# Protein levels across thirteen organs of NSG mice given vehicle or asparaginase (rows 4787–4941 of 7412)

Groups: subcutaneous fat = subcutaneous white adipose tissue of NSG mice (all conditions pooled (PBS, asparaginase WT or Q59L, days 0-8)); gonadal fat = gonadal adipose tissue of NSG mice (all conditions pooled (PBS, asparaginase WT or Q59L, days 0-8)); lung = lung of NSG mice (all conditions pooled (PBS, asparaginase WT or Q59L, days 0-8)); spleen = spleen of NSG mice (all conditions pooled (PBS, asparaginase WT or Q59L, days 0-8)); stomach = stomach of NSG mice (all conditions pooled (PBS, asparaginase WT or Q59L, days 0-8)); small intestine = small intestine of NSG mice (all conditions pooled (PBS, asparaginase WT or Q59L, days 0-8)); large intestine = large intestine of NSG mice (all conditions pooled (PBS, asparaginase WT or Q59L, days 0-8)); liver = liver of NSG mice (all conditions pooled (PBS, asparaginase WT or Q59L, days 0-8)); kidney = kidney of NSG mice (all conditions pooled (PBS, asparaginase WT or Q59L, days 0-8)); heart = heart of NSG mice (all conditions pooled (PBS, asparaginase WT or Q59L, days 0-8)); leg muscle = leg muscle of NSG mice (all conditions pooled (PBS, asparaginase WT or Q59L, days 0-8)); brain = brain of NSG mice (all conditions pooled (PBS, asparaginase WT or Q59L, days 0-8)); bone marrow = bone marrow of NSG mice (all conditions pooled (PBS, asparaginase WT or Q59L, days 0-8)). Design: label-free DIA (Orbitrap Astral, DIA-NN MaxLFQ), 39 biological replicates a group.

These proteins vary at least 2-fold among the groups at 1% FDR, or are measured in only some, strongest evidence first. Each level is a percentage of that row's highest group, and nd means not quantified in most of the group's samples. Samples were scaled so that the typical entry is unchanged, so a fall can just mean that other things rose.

gene	protein id	subcutaneous fat	gonadal fat	lung	spleen	stomach	small intestine	large intestine	liver	kidney	heart	leg muscle	brain	bone marrow
Wwp1	Q8BZZ3	60	44	100	38	50	nd	31	36	61	nd	67	73	50
Elp1	Q7TT37	54	62	58	89	64	50	46	63	44	31	38	100	97
Pik3cd	O35904	nd	nd	44	93	nd	nd	nd	nd	nd	nd	nd	31	100
Cops7a	Q9CZ04	66	79	45	38	52	31	43	67	50	73	94	100	36
Ilkap	Q8R0F6	41	39	42	99	38	59	56	32	31	40	nd	54	100
Hnrnpab	Q99020	36	35	33	69	32	76	58	48	41	45	54	31	100
Plcg1	Q62077	76	95	91	51	45	38	44	41	35	71	nd	100	31
Eif6	O55135	56	59	34	56	58	100	97	86	64	33	40	31	71
Taok1	Q5F2E8	49	61	65	37	41	31	40	40	32	47	44	100	34
Klf3	Q60980	nd	nd	nd	nd	100	20	26	20	nd	nd	nd	nd	nd
Thoc6	Q5U4D9	57	49	37	77	50	100	62	39	44	39	44	32	80
Gimap8	Q75N62	35	43	100	34	27	nd	nd	nd	30	nd	nd	nd	nd
Tmigd1	Q9D7L8	nd	nd	nd	nd	nd	84	10	nd	100	nd	nd	nd	nd
Guf1	Q8C3X4	49	35	24	66	54	nd	47	63	52	100	63	58	64
Numa1	E9Q7G0	66	66	92	95	66	75	76	50	69	35	34	32	100
Tiam1	Q60610	nd	nd	27	32	50	nd	nd	nd	nd	nd	nd	100	46
Cab39	Q06138	44	45	80	53	88	41	61	32	43	36	47	100	79
Smim12	Q78RX3	nd	nd	30	40	50	55	30	61	68	100	nd	50	nd
Atp13a1	Q9EPE9	60	67	84	67	100	97	66	65	46	32	35	57	66
Eef1akmt1	Q9CY45	49	60	33	49	36	33	42	32	43	91	100	48	46
Pten	O08586	55	68	46	53	47	nd	39	51	32	nd	nd	100	60
Kdm1a	Q6ZQ88	32	33	50	83	46	79	58	34	36	37	nd	35	100
Tmem59	Q9QY73	49	32	42	33	54	nd	100	nd	nd	nd	nd	30	42
Arl8a	Q8VEH3	46	38	74	53	49	37	33	nd	32	nd	nd	100	39
Pan2	Q8BGF7	34	36	60	100	53	67	47	57	nd	nd	nd	32	91
Krr1	Q8BGA5	nd	45	100	52	79	nd	63	58	nd	nd	nd	32	76
Ano1	Q8BHY3	32	53	100	41	55	nd	70	nd	nd	nd	nd	nd	nd
Mthfr	Q9WU20	100	83	72	78	49	42	43	75	89	67	nd	32	64
Fam98b	Q80VD1	47	43	46	84	68	40	64	45	57	32	45	100	83
Lrpprc	Q6PB66	41	45	32	47	82	85	65	75	100	99	59	77	49
Sgk2	Q9QZS5	nd	nd	nd	nd	nd	nd	23	69	100	nd	nd	nd	nd
Helb	Q6NVF4	47	35	33	77	42	58	46	31	38	nd	nd	nd	100
Eif3m	Q99JX4	36	38	43	87	64	100	57	37	41	32	34	44	94
Dmgdh	Q9DBT9	nd	nd	nd	nd	nd	nd	nd	100	32	nd	nd	nd	nd
Tmcc2	Q80W04	nd	nd	100	45	nd	nd	nd	36	nd	nd	nd	32	44
Mphosph6	Q9D1Q1	nd	40	31	nd	38	100	55	49	64	nd	nd	28	nd
Fyttd1	Q91Z49	32	35	58	56	55	nd	81	33	47	100	85	95	36
Fbxo7	Q3U7U3	41	42	52	53	32	nd	37	78	100	40	nd	93	41
Stau2	Q8CJ67	nd	nd	nd	32	41	nd	34	nd	45	85	nd	100	nd
Aup1	P70295	61	55	99	98	100	93	68	91	69	nd	64	32	88
Ankfy1	Q810B6	67	68	86	97	77	83	91	60	100	44	32	65	87
Uhrf1	Q8VDF2	nd	nd	nd	34	25	100	29	nd	nd	nd	nd	nd	80
Gbp3	Q61107	55	42	55	100	32	60	32	nd	28	nd	nd	nd	58
Ormdl1	Q921I0	nd	49	32	71	88	nd	67	83	44	nd	nd	nd	100
H2-DMb1	P35737	nd	nd	32	54	nd	nd	72	nd	nd	nd	nd	100	35
Ccdc50	Q810U5	95	82	61	64	61	56	49	58	75	68	100	52	32
Gatb	Q99JT1	36	32	nd	nd	52	nd	49	55	66	96	100	57	nd
Selenoo	Q9DBC0	39	42	34	32	53	64	54	100	74	41	46	50	32
Klf13	Q9JJZ6	42	38	70	63	32	100	66	nd	nd	nd	nd	38	52
Atad2b	E9Q166	38	38	53	47	45	100	59	59	58	nd	nd	32	61
Ctu2	Q3U308	42	36	63	100	67	59	49	32	32	nd	nd	54	100
Gngt2	Q61017	60	32	100	nd	nd	nd	nd	nd	nd	nd	nd	nd	nd
Pdk3	Q922H2	32	36	47	37	53	42	44	nd	46	nd	nd	100	42
Tarbp2	P97473	nd	32	nd	100	62	nd	60	41	nd	53	nd	nd	90
Rfc3	Q8R323	nd	nd	nd	80	nd	59	30	nd	nd	nd	nd	nd	100
Morc3	F7BJB9	nd	nd	42	59	35	73	48	52	nd	nd	nd	31	100
Ctdsp1	P58466	68	66	100	61	62	nd	56	45	39	nd	nd	32	53
Itm2b	O89051	44	51	100	44	59	38	53	39	67	50	nd	82	32
Mtor	Q9JLN9	46	43	74	55	62	38	42	38	49	32	nd	100	47
Nek7	Q9ES74	49	54	100	82	82	32	53	39	46	35	85	37	69
Slc15a4	Q91W98	75	61	52	100	nd	nd	48	nd	nd	nd	nd	32	71
Inpp4b	Q6P1Y8	61	47	50	95	31	nd	65	nd	nd	nd	nd	100	77
Exoc8	Q6PGF7	56	48	79	80	54	60	44	32	45	38	nd	100	61
Keap1	Q9Z2X8	51	53	73	79	68	88	59	36	32	nd	nd	45	100
Nsmce1	Q9D720	nd	nd	nd	nd	nd	nd	30	nd	nd	nd	nd	nd	100
Emd	O08579	63	63	65	55	100	57	89	38	32	45	66	63	40
Slc43a1	Q8BSM7	90	82	52	100	nd	nd	nd	nd	34	32	nd	nd	91
Strn4	P58404	39	42	42	48	34	48	45	32	35	54	nd	100	39
Smyd5	Q3TYX3	38	48	32	62	82	nd	60	49	44	94	82	100	62
Tyw1	Q8BJM7	47	64	nd	66	100	nd	67	39	nd	nd	nd	23	58
Pex6	Q99LC9	70	82	35	51	38	61	32	100	79	nd	nd	40	46
Spag9	Q58A65	61	59	79	38	41	43	43	53	100	84	98	71	32
Gmfb	Q9CQI3	84	72	44	72	51	51	47	32	83	65	77	100	68
Commd2	Q8BXC6	96	100	77	93	67	51	73	84	91	44	32	72	87
Lars1	Q8BMJ2	34	40	44	91	62	32	54	48	35	38	44	46	100
Fbxl20	Q9CZV8	59	65	32	59	51	nd	33	nd	nd	nd	nd	100	39
Fubp3	A2AJ72	71	73	93	98	88	35	95	100	84	36	32	51	66
Fam20b	Q8VCS3	37	32	45	32	80	40	100	nd	38	nd	nd	38	34
Creld2	Q9CYA0	43	40	41	41	49	88	66	100	61	32	nd	32	53
Eif3b	Q8JZQ9	46	48	38	81	55	51	55	64	50	42	38	32	100
Tars1	Q9D0R2	42	42	52	51	68	73	75	100	32	37	41	39	54
Sephs1	Q8BH69	63	68	64	51	58	86	83	100	81	52	62	32	47
Nipsnap3b	Q9CQE1	70	69	37	33	59	32	38	100	63	43	nd	59	36
Adgrg1	Q8K209	nd	nd	nd	67	37	nd	31	nd	100	nd	nd	88	76
Ciao2a	Q9DCL2	63	76	32	59	52	100	59	68	72	73	62	60	77
Atg5	Q99J83	65	73	93	62	63	nd	68	51	57	32	nd	100	57
Pnpla8	Q8K1N1	79	81	55	39	63	32	42	64	82	97	100	92	41
Igfbp5	Q07079	nd	nd	nd	nd	nd	nd	nd	nd	40	nd	100	27	nd
Cables1	Q9ESJ1	29	32	nd	nd	nd	nd	36	nd	nd	nd	nd	100	nd
Galnt1	O08912	45	34	53	79	86	67	100	32	60	nd	nd	34	91
Gtf2h2	Q9JIB4	32	37	nd	100	46	81	49	73	37	nd	nd	33	90
Ppip5k2	Q6ZQB6	32	35	55	80	57	100	64	64	36	68	nd	58	98
Syt13	Q9EQT6	100	nd	nd	nd	nd	nd	48	nd	nd	nd	nd	32	nd
Commd9	Q8K2Q0	77	66	61	40	43	53	55	53	100	38	nd	48	32
Wdr45b	Q9CR39	55	50	50	38	34	nd	44	35	46	73	69	100	32
Eif4b	Q8BGD9	43	44	32	38	41	83	58	95	78	64	100	61	38
Arrdc1	Q99KN1	43	40	100	45	60	nd	35	nd	34	nd	nd	32	68
Cd1d1	P11609	73	100	nd	38	nd	nd	nd	52	nd	nd	nd	nd	32
Gps1	Q99LD4	43	50	59	46	43	32	39	42	45	53	54	100	38
Snrnp70	Q62376	51	50	66	81	58	100	94	91	66	39	32	59	86
Arhgef10l	A2AWP8	44	41	38	32	56	46	78	100	41	59	85	45	35
Dhx8	A2A4P0	49	32	55	84	76	71	61	48	38	nd	nd	38	100
Vps37b	Q8R0J7	55	40	49	38	51	72	43	49	57	83	nd	100	32
Sympk	Q80X82	35	32	74	100	65	66	52	49	33	nd	nd	47	96
Eef1g	Q9D8N0	58	67	38	87	68	43	66	74	38	32	52	48	100
Cops6	O88545	55	61	53	36	46	45	58	34	58	54	75	100	32
Braf	P28028	nd	nd	71	53	67	nd	nd	23	nd	nd	nd	100	39
Scaf1	Q5U4C3	37	32	44	43	33	100	46	58	48	41	nd	43	42
Tnpo3	Q6P2B1	40	47	85	99	75	90	55	41	32	nd	nd	100	79
Osbpl11	Q8CI95	98	100	39	70	60	55	45	68	90	32	36	69	70
Dpp8	Q80YA7	66	54	68	66	63	74	66	32	53	74	69	100	55
Sh2d4a	Q9D7V1	nd	nd	54	48	100	63	62	nd	30	35	nd	66	47
Raph1	F2Z3U3	43	32	77	50	45	47	53	82	34	72	65	100	46
Rsad2	Q8CBB9	nd	nd	nd	100	nd	32	nd	nd	nd	nd	nd	nd	89
Atic	Q9CWJ9	65	71	52	81	53	52	89	41	32	68	88	41	100
Hlcs	Q920N2	91	94	32	45	48	nd	45	56	nd	50	100	69	40
Gigyf2	Q6Y7W8	37	38	33	48	43	100	55	88	77	32	39	41	45
Cct3	P80318	41	48	47	82	51	46	44	43	37	34	32	73	100
Dnajc25	A2ALW5	66	61	67	41	62	100	58	32	47	63	56	64	40
Gba2	Q69ZF3	47	35	28	35	46	nd	nd	nd	nd	nd	nd	100	43
Fkbp15	Q6P9Q6	69	62	77	90	57	59	57	82	100	32	45	47	85
Chac2	Q9CQG1	nd	37	nd	68	39	32	36	97	84	61	100	33	66
Ssb	P32067	35	38	48	73	52	100	82	52	50	38	32	57	98
Preb	Q9WUQ2	58	61	80	88	90	100	66	88	60	32	74	70	75
Sfpq	Q8VIJ6	65	60	86	71	64	54	92	72	82	56	32	96	100
Ntmt1	Q8R2U4	39	37	35	100	38	nd	34	nd	nd	32	42	48	68
Mrpl16	Q99N93	39	42	nd	43	60	69	69	89	61	100	nd	33	45
Pde4dip	Q80YT7	36	39	33	33	44	45	65	78	60	51	100	39	47
Srprb	P47758	48	51	70	62	94	100	59	76	43	33	63	37	62
Golga4	Q91VW5	35	34	33	34	72	77	77	61	100	77	56	33	37
Eef1e1	Q9D1M4	39	42	33	72	61	100	49	62	53	49	46	46	86
Entr1	A2AIW0	42	nd	23	nd	nd	nd	nd	56	100	nd	nd	nd	nd
Chlsn	Q9CXL3	82	73	89	87	71	100	91	42	51	63	68	33	83
Rab3gap1	Q80UJ7	55	63	58	48	54	42	43	36	37	33	100	100	47
Tmed8	Q3UHI4	62	58	33	42	40	nd	38	nd	42	56	nd	100	44
Mesd	Q9ERE7	60	70	41	36	35	77	55	58	83	60	100	33	34
Armc8	Q9DBR3	47	45	84	92	58	68	52	34	43	33	36	100	95
Rars1	Q9D0I9	42	49	56	84	78	54	75	64	33	35	52	44	100
Ncaph2	Q8BSP2	nd	nd	nd	100	nd	nd	29	nd	nd	nd	nd	nd	87
Frmd4a	Q8BIE6	32	nd	67	59	33	nd	37	nd	nd	nd	nd	100	41
Ttc9	Q3V038	nd	nd	28	nd	nd	nd	nd	nd	nd	nd	nd	100	nd
Serpina3c	P29621	100	89	25	nd	nd	nd	nd	nd	nd	29	40	nd	nd
DSCC1	Q14AI0	nd	nd	nd	81	nd	60	31	nd	nd	nd	nd	nd	100
Exosc4	Q921I9	50	48	52	62	46	56	100	54	50	37	nd	33	62
Ubap2l	Q80X50	64	73	70	33	60	75	69	75	100	87	95	78	34
Trim14	Q8BVW3	78	100	33	62	nd	nd	73	79	nd	nd	nd	nd	43
Spire1	Q52KF3	nd	nd	nd	nd	33	nd	nd	nd	nd	nd	nd	100	nd
Abcf2	Q99LE6	35	36	50	83	56	71	39	49	33	41	91	61	100
Heatr5a	Q5PRF0	42	34	57	50	43	100	33	65	58	nd	nd	29	41
Zzef1	Q5SSH7	37	33	53	65	49	100	52	45	40	nd	nd	56	64
Crispld2	Q8BZQ2	45	35	87	nd	27	nd	nd	nd	nd	nd	nd	nd	100
Caskin2	Q8VHK1	50	45	100	33	53	42	40	45	41	41	nd	36	nd
Ptpre	P49446	48	49	75	56	33	nd	50	92	100	82	nd	56	93
Ikbkb	O88351	50	37	74	100	54	nd	42	37	33	nd	nd	41	95
Wdr55	Q9CX97	45	54	33	86	43	nd	46	100	76	nd	nd	34	98